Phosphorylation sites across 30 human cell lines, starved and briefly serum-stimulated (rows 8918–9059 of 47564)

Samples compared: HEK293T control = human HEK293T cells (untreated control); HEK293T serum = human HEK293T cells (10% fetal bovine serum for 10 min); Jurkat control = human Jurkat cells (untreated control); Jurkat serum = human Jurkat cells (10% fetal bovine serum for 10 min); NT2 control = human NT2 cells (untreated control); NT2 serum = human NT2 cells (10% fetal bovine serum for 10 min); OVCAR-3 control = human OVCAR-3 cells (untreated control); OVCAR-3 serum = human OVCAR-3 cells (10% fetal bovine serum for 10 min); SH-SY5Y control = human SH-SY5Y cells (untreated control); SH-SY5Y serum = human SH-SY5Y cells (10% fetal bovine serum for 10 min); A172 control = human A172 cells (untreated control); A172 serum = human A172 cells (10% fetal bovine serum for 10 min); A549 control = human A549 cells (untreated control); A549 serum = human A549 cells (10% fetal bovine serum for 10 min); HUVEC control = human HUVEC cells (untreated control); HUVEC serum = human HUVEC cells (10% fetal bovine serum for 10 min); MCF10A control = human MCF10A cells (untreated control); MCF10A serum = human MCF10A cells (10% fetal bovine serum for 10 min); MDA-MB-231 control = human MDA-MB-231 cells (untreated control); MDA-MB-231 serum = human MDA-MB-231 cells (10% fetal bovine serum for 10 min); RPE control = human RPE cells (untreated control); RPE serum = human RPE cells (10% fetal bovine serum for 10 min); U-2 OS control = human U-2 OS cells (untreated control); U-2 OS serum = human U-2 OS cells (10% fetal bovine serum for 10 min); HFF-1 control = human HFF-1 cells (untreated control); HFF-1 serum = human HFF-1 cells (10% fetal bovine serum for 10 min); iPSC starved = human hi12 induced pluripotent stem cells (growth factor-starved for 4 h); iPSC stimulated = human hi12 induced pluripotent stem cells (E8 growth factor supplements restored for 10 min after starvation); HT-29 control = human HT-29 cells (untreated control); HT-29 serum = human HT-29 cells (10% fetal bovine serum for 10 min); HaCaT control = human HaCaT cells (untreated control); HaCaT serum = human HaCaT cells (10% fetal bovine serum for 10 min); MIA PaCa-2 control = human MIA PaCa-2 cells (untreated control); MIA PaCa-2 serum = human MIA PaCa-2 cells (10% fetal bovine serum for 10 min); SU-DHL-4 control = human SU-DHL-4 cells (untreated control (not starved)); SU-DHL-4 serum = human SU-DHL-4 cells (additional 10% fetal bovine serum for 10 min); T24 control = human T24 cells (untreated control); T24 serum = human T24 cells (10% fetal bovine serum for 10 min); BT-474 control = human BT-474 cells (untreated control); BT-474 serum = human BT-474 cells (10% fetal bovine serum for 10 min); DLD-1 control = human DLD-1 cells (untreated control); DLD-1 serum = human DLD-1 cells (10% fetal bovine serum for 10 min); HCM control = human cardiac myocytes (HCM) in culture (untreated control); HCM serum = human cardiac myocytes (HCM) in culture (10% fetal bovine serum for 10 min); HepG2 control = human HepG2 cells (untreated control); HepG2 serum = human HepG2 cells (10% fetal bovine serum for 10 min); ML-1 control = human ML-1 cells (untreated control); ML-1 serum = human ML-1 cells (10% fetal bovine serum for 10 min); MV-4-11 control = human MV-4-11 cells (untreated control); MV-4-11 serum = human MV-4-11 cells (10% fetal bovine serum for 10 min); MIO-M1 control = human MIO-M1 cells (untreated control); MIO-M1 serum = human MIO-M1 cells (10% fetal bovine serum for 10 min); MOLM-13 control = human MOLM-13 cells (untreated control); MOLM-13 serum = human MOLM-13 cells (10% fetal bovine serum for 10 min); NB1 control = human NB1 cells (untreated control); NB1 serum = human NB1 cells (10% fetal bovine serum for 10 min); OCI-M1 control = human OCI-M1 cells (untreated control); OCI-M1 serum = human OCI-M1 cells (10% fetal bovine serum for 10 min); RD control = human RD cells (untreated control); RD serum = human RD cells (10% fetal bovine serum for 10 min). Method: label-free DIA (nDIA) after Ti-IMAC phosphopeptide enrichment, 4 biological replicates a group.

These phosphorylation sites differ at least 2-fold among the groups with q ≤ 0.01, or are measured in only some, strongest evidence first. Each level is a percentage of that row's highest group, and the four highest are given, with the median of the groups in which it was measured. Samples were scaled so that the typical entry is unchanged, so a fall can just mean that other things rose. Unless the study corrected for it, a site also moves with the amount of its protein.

BMP2K S949 [Q9NSY1] [RPE serum (100), OCI-M1 control (87), OCI-M1 serum (82), Jurkat serum (72), median of 40 (34)]
FAM219A S47 [Q8IW50] [NB1 control (100), SH-SY5Y control (73), MDA-MB-231 control (64), HUVEC control (50), median of 44 (18)]
SMAD1 S465 [Q15797] [HT-29 control (100), HT-29 serum (91), NB1 control (54), NB1 serum (47), median of 40 (6)]
TATDN2 S80 [Q93075] [MV-4-11 control (100), HEK293T control (89), MV-4-11 serum (87), HEK293T serum (77), median of 56 (19)]
KALRN S1773 [O60229] [NB1 control (100), A172 serum (81), A172 control (77), SH-SY5Y control (72), median of 50 (19)]
ANKHD1 S803 [Q8IWZ3] [HT-29 control (100), HCM control (64), HT-29 serum (56), ML-1 serum (32), median of 54 (5)]
CASP8AP2 T1340 [Q9UKL3] [MOLM-13 control (100), MOLM-13 serum (91), Jurkat control (75), Jurkat serum (69), median of 48 (8)]
MITF S504 [O75030] [A172 control (100), RPE control (65), A172 serum (46), DLD-1 control (40), median of 40 (3)]
BTBD7 S1119 [Q9P203] [SH-SY5Y control (100), HaCaT control (92), SH-SY5Y serum (87), RPE control (72), median of 60 (33)]
CDC42EP1 S106 [Q00587] [RPE control (100), MIO-M1 control (86), HFF-1 serum (54), MIO-M1 serum (41), median of 20 (10)]
HSP90AA1 S211 [P07900] [MOLM-13 serum (100), MOLM-13 control (67), Jurkat control (28), MV-4-11 control (18), median of 28 (4)]
CDK18 S74 [Q07002] [A172 control (100), NT2 serum (75), ML-1 serum (74), ML-1 control (73), median of 38 (7)]
IRF2BPL T524 [Q9H1B7] [T24 control (100), HFF-1 control (83), NB1 control (77), HepG2 serum (68), median of 42 (13)]
PNPLA6 S448 [Q8IY17] [MCF10A serum (100), HFF-1 serum (90), HCM serum (89), ML-1 serum (87), median of 44 (14)]
BSN S2041 [Q9UPA5] [NB1 control (100), NB1 serum (90), SH-SY5Y control (36), SH-SY5Y serum (34), median of 22 (3)]
KMT2D S1151 [O14686] [OCI-M1 control (100), MOLM-13 control (93), MV-4-11 serum (93), MV-4-11 control (87), median of 60 (29)]
ARHGAP29 S559 [Q52LW3] [HUVEC serum (100), HUVEC control (98), MDA-MB-231 control (94), MDA-MB-231 serum (70), median of 38 (10)]
CDC25B S353 [P30305] [T24 serum (100), MIA PaCa-2 control (45), OVCAR-3 serum (39), MCF10A control (37), median of 50 (8)]
CENPC S439 [Q03188] [Jurkat control (100), OCI-M1 serum (90), OCI-M1 control (77), Jurkat serum (76), median of 42 (24)]
PCNT S44 [O95613] [MIO-M1 serum (100), MDA-MB-231 serum (60), MCF10A serum (54), MIA PaCa-2 serum (50), median of 60 (9)]
POLR3C T412 [Q9BUI4] [OCI-M1 control (100), OCI-M1 serum (87), MOLM-13 control (78), MV-4-11 control (69), median of 36 (11)]
MAML1 S360 [Q92585] [NB1 control (100), NB1 serum (96), BT-474 control (85), BT-474 serum (80), median of 60 (26)]
H1-3 S37 [P16402] [HepG2 serum (100), MOLM-13 serum (93), MOLM-13 control (88), HepG2 control (85), median of 60 (5)]
GRB10 S104 [Q13322] [HUVEC serum (100), HUVEC control (98), MIO-M1 control (48), NT2 control (43), median of 54 (15)]
APBA2 S283 [Q99767] [NB1 serum (100), ML-1 serum (70), NB1 control (59), ML-1 control (34), median of 42 (5)]
NCL S67 [P19338] [SU-DHL-4 control (100), SU-DHL-4 serum (92), MIA PaCa-2 serum (72), iPSC starved (50), median of 60 (14)]
SRCAP T572 [Q6ZRS2] [OCI-M1 serum (100), DLD-1 serum (86), A172 serum (69), BT-474 serum (69), median of 58 (19)]
KIF4A S801 [O95239] [U-2 OS serum (100), HaCaT serum (100), MIO-M1 serum (93), A172 serum (91), median of 60 (28)]
ABL1 S977 [P00519] [HCM serum (100), BT-474 serum (85), NB1 serum (54), HFF-1 serum (47), median of 42 (19)]
DBN1 S274 [Q16643] [HFF-1 control (100), HCM serum (82), MIO-M1 control (81), HUVEC serum (74), median of 26 (43)]
ETS1 Y283 [P14921] [U-2 OS serum (100), SU-DHL-4 serum (89), MDA-MB-231 control (72), MDA-MB-231 serum (68), median of 36 (8)]
PRRC2B S1808 [Q5JSZ5] [SH-SY5Y control (100), NB1 control (87), HEK293T control (76), NB1 serum (64), median of 46 (9)]
DOCK9 S927 [Q9BZ29] [HUVEC control (100), HUVEC serum (98), T24 serum (44), MDA-MB-231 serum (40), median of 52 (12)]
SH2D3C S440 [Q8N5H7] [HUVEC control (100), HUVEC serum (96), NB1 serum (33), NB1 control (33), median of 30 (8)]
SIK3 S974 [Q9Y2K2] [SU-DHL-4 control (100), NB1 control (83), SU-DHL-4 serum (73), NB1 serum (50), median of 60 (7)]
NF1 S2460 [P21359] [RPE serum (100), U-2 OS serum (69), RPE control (61), DLD-1 serum (61), median of 50 (13)]
MIX23 T97 [Q4VC31] [HepG2 control (100), HepG2 serum (98), MOLM-13 serum (64), MOLM-13 control (40), median of 16 (8)]
CD99L2 T245 [Q8TCZ2] [MIO-M1 serum (100), HFF-1 serum (73), MIO-M1 control (69), HCM serum (67), median of 34 (14)]
RAB11FIP1 S315 [Q6WKZ4] [DLD-1 control (100), HT-29 serum (93), HT-29 control (77), HaCaT control (74), median of 48 (19)]
ABI2 S227 [Q9NYB9] [SH-SY5Y serum (100), SH-SY5Y control (94), NB1 control (77), NB1 serum (77), median of 60 (37)]
NFATC2IP S198 [Q8NCF5] [iPSC stimulated (100), NT2 serum (91), HEK293T serum (80), DLD-1 control (71), median of 50 (22)]
ATP11C S445 [Q8NB49] [MCF10A serum (100), RPE serum (95), iPSC stimulated (73), A549 serum (66), median of 52 (24)]
LRFN4 S575 [Q6PJG9] [NB1 control (100), NB1 serum (80), T24 control (78), T24 serum (48), median of 50 (21)]
SBDS S233 [Q9Y3A5] [HT-29 serum (100), HT-29 control (98), HFF-1 control (52), HFF-1 serum (38), median of 44 (7)]
MYC S21 [P01106] [MV-4-11 control (100), MOLM-13 serum (91), MV-4-11 serum (91), MOLM-13 control (89), median of 42 (9)]
CHLSN S175 [Q9BRJ6] [Jurkat serum (100), U-2 OS serum (92), MIA PaCa-2 control (86), Jurkat control (85), median of 60 (29)]
RBM15 S781 [Q96T37] [SU-DHL-4 control (100), SU-DHL-4 serum (87), T24 control (65), HEK293T control (56), median of 56 (8)]
CHMP7 S232 [Q8WUX9] [NB1 control (100), NB1 serum (55), SU-DHL-4 control (48), OCI-M1 control (45), median of 60 (15)]
KIF13A S1287 [Q9H1H9] [HFF-1 control (100), HCM control (73), HFF-1 serum (63), HCM serum (58), median of 52 (15)]
NONO S262 [Q15233] [MOLM-13 serum (100), SU-DHL-4 serum (86), OCI-M1 control (86), OCI-M1 serum (82), median of 46 (10)]
KAT6B S355 [Q8WYB5] [HFF-1 serum (100), RPE serum (63), OVCAR-3 serum (40), HepG2 serum (30), median of 34 (6)]
MTSS2 S639 [Q765P7] [MIO-M1 serum (100), HFF-1 control (72), HFF-1 serum (53), HepG2 control (52), median of 58 (10)]
PSD4 S143 [Q8NDX1] [MV-4-11 serum (100), MV-4-11 control (94), SU-DHL-4 control (83), SU-DHL-4 serum (76), median of 34 (10)]
BCL2L13 S38 [Q9BXK5] [MCF10A serum (100), HaCaT control (84), HaCaT serum (83), MCF10A control (83), median of 48 (20)]
CDK13 T1246 [Q14004] [SU-DHL-4 control (100), SU-DHL-4 serum (86), RPE control (65), MV-4-11 serum (63), median of 60 (42)]
MOV10 S432 [Q9HCE1] [HCM serum (100), HepG2 serum (80), ML-1 serum (79), ML-1 control (73), median of 46 (9)]
USP32 S1361 [Q8NFA0] [MIA PaCa-2 serum (100), MOLM-13 serum (36), iPSC stimulated (34), iPSC starved (34), median of 44 (12)]
ERF S327 [P50548] [MIO-M1 serum (100), A172 serum (72), RPE serum (68), MIO-M1 control (64), median of 60 (14)]
LCA5 S42 [Q86VQ0] [OCI-M1 control (100), OCI-M1 serum (94), HUVEC control (93), HCM control (89), median of 30 (28)]
SMTN S792 [P53814] [HFF-1 serum (100), HFF-1 control (72), HUVEC serum (55), HUVEC control (41), median of 56 (4)]
SIPA1L2 S379 [Q9P2F8] [OVCAR-3 control (100), ML-1 serum (91), ML-1 control (89), NB1 serum (77), median of 30 (22)]
SH3KBP1 S230 [Q96B97] [MV-4-11 serum (100), MV-4-11 control (86), HFF-1 serum (69), RPE serum (64), median of 60 (16)]
CTNND1 T201 [O60716] [MCF10A control (100), MCF10A serum (92), HUVEC control (83), HUVEC serum (68), median of 50 (19)]
SLC1A5 S535 [Q15758] [HT-29 serum (100), HT-29 control (97), HaCaT control (65), HaCaT serum (62), median of 20 (6)]
CRYBG2 S154 [Q8N1P7] [DLD-1 serum (100), DLD-1 control (95), HaCaT control (19), HaCaT serum (14), median of 14 (4)]
HOMER3 S256 [Q9NSC5] [HUVEC control (100), HFF-1 control (91), MCF10A control (87), HUVEC serum (74), median of 60 (13)]
ITPRID2 S737 [P28290] [ML-1 control (100), HepG2 control (99), HCM control (98), MDA-MB-231 control (92), median of 56 (27)]
CAT S515 [P04040] [HepG2 serum (100), HepG2 control (86), MOLM-13 serum (56), MV-4-11 control (53), median of 48 (15)]
ARHGAP32 S892 [A7KAX9] [DLD-1 control (100), DLD-1 serum (89), HaCaT control (87), HT-29 serum (86), median of 56 (17)]
LUZP1 T679 [Q86V48] [MIO-M1 control (100), RPE control (92), iPSC stimulated (65), HFF-1 control (57), median of 48 (12)]
PSMD14 T266 [O00487] [OCI-M1 control (100), OCI-M1 serum (89), ML-1 serum (58), iPSC stimulated (55), median of 50 (22)]
RALGAPA2 S373 [Q2PPJ7] [MCF10A control (100), HepG2 serum (80), HT-29 serum (77), MCF10A serum (72), median of 58 (12)]
RIF1 S402 [Q5UIP0] [OCI-M1 control (100), Jurkat serum (97), OCI-M1 serum (96), Jurkat control (94), median of 56 (24)]
IRAK3 S110 [Q9Y616] [MOLM-13 serum (100), MOLM-13 control (88), MV-4-11 serum (74), MV-4-11 control (61), median of 22 (2)]
PITPNM2 S319 [Q9BZ72] [MIO-M1 control (100), RPE control (24), RPE serum (21), HUVEC serum (19), median of 36 (6)]
LRCH3 S324 [Q96II8] [SU-DHL-4 serum (100), HUVEC serum (90), HUVEC control (78), RPE serum (76), median of 58 (33)]
MSN S74 [P26038] [Jurkat control (100), MIO-M1 control (91), OCI-M1 serum (90), Jurkat serum (87), median of 48 (12)]
USP43 S846 [Q70EL4] [HaCaT serum (100), A549 serum (53), HaCaT control (49), U-2 OS serum (46), median of 24 (28)]
CEP192 S580 [Q8TEP8] [MIA PaCa-2 control (100), RD control (93), RD serum (86), MIA PaCa-2 serum (82), median of 58 (21)]
LARP6 S409 [Q9BRS8] [HCM control (100), MIO-M1 control (80), HFF-1 control (69), ML-1 control (42), median of 46 (11)]
RASAL3 S167 [Q86YV0] [SU-DHL-4 serum (100), SU-DHL-4 control (84), MV-4-11 serum (65), MV-4-11 control (53), median of 12 (41)]
CCNB2 S22 [O95067] [T24 serum (100), T24 control (88), OVCAR-3 control (78), DLD-1 serum (68), median of 50 (20)]
AFF4 T336 [Q9UHB7] [ML-1 serum (100), HepG2 serum (81), MCF10A serum (46), ML-1 control (28), median of 56 (4)]
CHAF1B S538 [Q13112] [iPSC stimulated (100), iPSC starved (97), NT2 serum (82), A549 control (71), median of 60 (32)]
SOX13 S268 [Q9UN79] [BT-474 serum (100), BT-474 control (77), iPSC stimulated (46), iPSC starved (32), median of 32 (4)]
INPP5F S793 [Q9Y2H2] [HEK293T serum (100), U-2 OS serum (73), HCM serum (64), NB1 serum (56), median of 46 (16)]
EIF3K S217 [Q9UBQ5] [OVCAR-3 serum (100), OVCAR-3 control (98), MOLM-13 control (95), MOLM-13 serum (89), median of 60 (24)]
MYO5A S1452 [Q9Y4I1] [HUVEC control (100), HUVEC serum (96), HFF-1 control (83), HFF-1 serum (58), median of 56 (7)]
KMT2C S113 [Q8NEZ4] [HT-29 serum (100), BT-474 control (95), HT-29 control (85), BT-474 serum (84), median of 58 (29)]
DCBLD1 T614 [Q8N8Z6] [HFF-1 serum (100), MIO-M1 serum (55), HUVEC serum (48), HFF-1 control (47), median of 38 (8)]
MAP2 S311 [P11137] [NB1 control (100), NB1 serum (97), RD serum (37), SH-SY5Y serum (24), median of 32 (5)]
OGFR S537 [Q9NZT2] [HaCaT control (100), HaCaT serum (97), MIA PaCa-2 serum (63), MIA PaCa-2 control (61), median of 60 (13)]
GPAT4 S136 [Q86UL3] [OCI-M1 serum (100), OCI-M1 control (89), MOLM-13 serum (82), MOLM-13 control (73), median of 32 (8)]
FRYL S1972 [O94915] [U-2 OS control (100), HCM control (82), HaCaT control (78), MIO-M1 control (67), median of 58 (25)]
C6orf132 S558 [Q5T0Z8] [HaCaT control (100), DLD-1 control (64), iPSC stimulated (62), OVCAR-3 control (59), median of 16 (46)]
DIP2B S100 [Q9P265] [HFF-1 serum (100), HFF-1 control (97), HCM serum (64), HepG2 serum (61), median of 60 (16)]
FLNB S1505 [O75369] [HUVEC control (100), HUVEC serum (98), A172 serum (38), A172 control (36), median of 58 (8)]
FASN S831 [P49327] [HepG2 serum (100), DLD-1 serum (94), HepG2 control (59), MOLM-13 control (57), median of 46 (8)]
NF1 S2521 [P21359] [OVCAR-3 control (100), OVCAR-3 serum (82), A549 serum (56), DLD-1 serum (52), median of 28 (22)]
PLEKHG2 S90 [Q9H7P9] [OVCAR-3 control (100), OVCAR-3 serum (82), A172 control (28), A549 control (27), median of 52 (7)]
TGFBR1 S165 [P36897] [RD serum (100), RD control (96), MOLM-13 serum (85), MOLM-13 control (64), median of 32 (10)]
CCDC86 S255 [Q9H6F5] [HepG2 control (100), HEK293T serum (95), HEK293T control (84), HepG2 serum (79), median of 54 (13)]
MAP3K4 T1494 [Q9Y6R4] [A172 control (100), RPE control (99), MDA-MB-231 control (98), MIO-M1 control (91), median of 50 (28)]
TRIO S2440 [O75962] [NB1 control (100), NB1 serum (95), ML-1 serum (64), HFF-1 serum (58), median of 38 (16)]
FAM171A2 S512 [A8MVW0] [OVCAR-3 serum (100), HUVEC control (97), RPE control (93), OVCAR-3 control (88), median of 48 (17)]
PEAR1 Y1007 [Q5VY43] [HUVEC serum (100), HUVEC control (56), HCM control (3), HCM serum (1), median of 12 (<1)]
PLPPR4 T416 [Q7Z2D5] [HFF-1 control (100), HFF-1 serum (95), SH-SY5Y serum (78), SH-SY5Y control (69), median of 14 (21)]
SYNM S897 [O15061] [ML-1 serum (100), ML-1 control (68), NB1 serum (66), NB1 control (48), median of 20 (3)]
TPX2 S486 [Q9ULW0] [T24 control (100), HaCaT control (78), MDA-MB-231 control (74), BT-474 control (72), median of 60 (35)]
ELFN1 S461 [P0C7U0] [U-2 OS control (100), NT2 serum (54), MIA PaCa-2 serum (48), NT2 control (44), median of 20 (2)]
NKAP S7 [Q8N5F7] [HEK293T control (100), NT2 control (65), HEK293T serum (56), SH-SY5Y control (47), median of 50 (13)]
TNS1 S858 [Q9HBL0] [HFF-1 serum (100), HCM serum (74), HFF-1 control (43), HCM control (39), median of 32 (7)]
VPS13D S930 [Q5THJ4] [BT-474 serum (100), BT-474 control (97), ML-1 control (74), ML-1 serum (61), median of 44 (14)]
SCARF2 S651 [Q96GP6] [A172 control (100), A172 serum (71), HEK293T control (58), HFF-1 control (55), median of 36 (22)]
TMF1 S160 [P82094] [RPE control (100), RPE serum (84), A172 control (79), HFF-1 control (63), median of 36 (9)]
ATAD2 S342 [Q6PL18] [HT-29 control (100), HT-29 serum (96), MOLM-13 control (90), MV-4-11 control (70), median of 46 (21)]
ERRFI1 S302 [Q9UJM3] [MIA PaCa-2 serum (100), MIA PaCa-2 control (75), HepG2 serum (34), ML-1 serum (31), median of 44 (7)]
ADD1 S600 [P35611] [iPSC stimulated (100), iPSC starved (95), A172 serum (73), A172 control (67), median of 60 (24)]
HLA-A S352 [P04439] [HCM control (100), HFF-1 control (96), HCM serum (69), HFF-1 serum (61), median of 30 (24)]
H1-3 S42 [P16402] [SU-DHL-4 control (100), SU-DHL-4 serum (73), Jurkat control (71), Jurkat serum (53), median of 34 (10)]
PRKD1 S208 [Q15139] [HFF-1 serum (100), RPE serum (54), HCM serum (51), MIO-M1 serum (48), median of 38 (12)]
AHNAK2 S365 [Q8IVF2] [A172 serum (100), RPE serum (87), RPE control (48), A549 control (43), median of 26 (10)]
NSFL1C S99 [Q9UNZ2] [T24 serum (100), HaCaT serum (57), T24 control (56), U-2 OS serum (50), median of 50 (13)]
SOS1 S1161 [Q07889] [HCM serum (100), OCI-M1 serum (51), ML-1 serum (33), OCI-M1 control (28), median of 56 (5)]
IRAK1 S131 [P51617] [T24 serum (100), A549 serum (78), OVCAR-3 serum (76), A172 serum (69), median of 60 (29)]
EMD S110 [P50402] [T24 serum (100), HFF-1 serum (60), HaCaT serum (58), MIA PaCa-2 serum (44), median of 54 (5)]
SETMAR S508 [Q53H47] [OCI-M1 control (100), OCI-M1 serum (99), iPSC stimulated (94), iPSC starved (93), median of 60 (25)]
DACT3 S426 [Q96B18] [MIO-M1 serum (100), MIO-M1 control (97), HCM control (94), HFF-1 control (92), median of 42 (8)]
LUZP1 S423 [Q86V48] [HUVEC serum (100), HUVEC control (92), T24 control (68), RPE control (47), median of 58 (19)]
SSH3 S37 [Q8TE77] [HFF-1 control (100), HT-29 control (99), HFF-1 serum (91), BT-474 control (85), median of 54 (11)]
MLXIP S700 [Q9HAP2] [ML-1 control (100), HT-29 serum (96), HT-29 control (80), Jurkat serum (69), median of 46 (13)]
TRIOBP S1176 [Q9H2D6] [iPSC stimulated (100), iPSC starved (100), SH-SY5Y control (68), SH-SY5Y serum (61), median of 20 (9)]
HIC1 S237 [Q14526] [HCM control (100), MV-4-11 serum (60), RD control (57), MV-4-11 control (50), median of 22 (4)]
ARID1A S1751 [O14497] [NT2 control (100), SH-SY5Y control (98), T24 control (91), NT2 serum (88), median of 60 (45)]
CEP350 S2616 [Q5VT06] [HFF-1 serum (100), HFF-1 control (65), HUVEC control (64), HUVEC serum (49), median of 12 (16)]
WASF1 S310 [Q92558] [NB1 control (100), NB1 serum (98), SH-SY5Y serum (84), SH-SY5Y control (77), median of 60 (29)]
HNRNPD T127 [Q14103] [HepG2 serum (100), HepG2 control (75), MOLM-13 serum (55), MOLM-13 control (51), median of 60 (7)]
JADE2 S9 [Q9NQC1] [HaCaT serum (100), MOLM-13 control (43), SU-DHL-4 control (42), MOLM-13 serum (39), median of 52 (16)]
MKI67 T2305 [P46013] [HaCaT control (100), DLD-1 control (44), HaCaT serum (30), DLD-1 serum (29), median of 26 (5)]
ARHGEF5 S1136 [Q12774] [MCF10A serum (100), BT-474 serum (76), DLD-1 serum (36), OVCAR-3 serum (35), median of 22 (7)]
SLC39A10 S591 [Q9ULF5] [MCF10A serum (100), U-2 OS serum (94), iPSC stimulated (76), A549 serum (71), median of 58 (15)]
STAU1 S208 [O95793] [BT-474 control (100), BT-474 serum (98), T24 control (65), MDA-MB-231 serum (56), median of 26 (9)]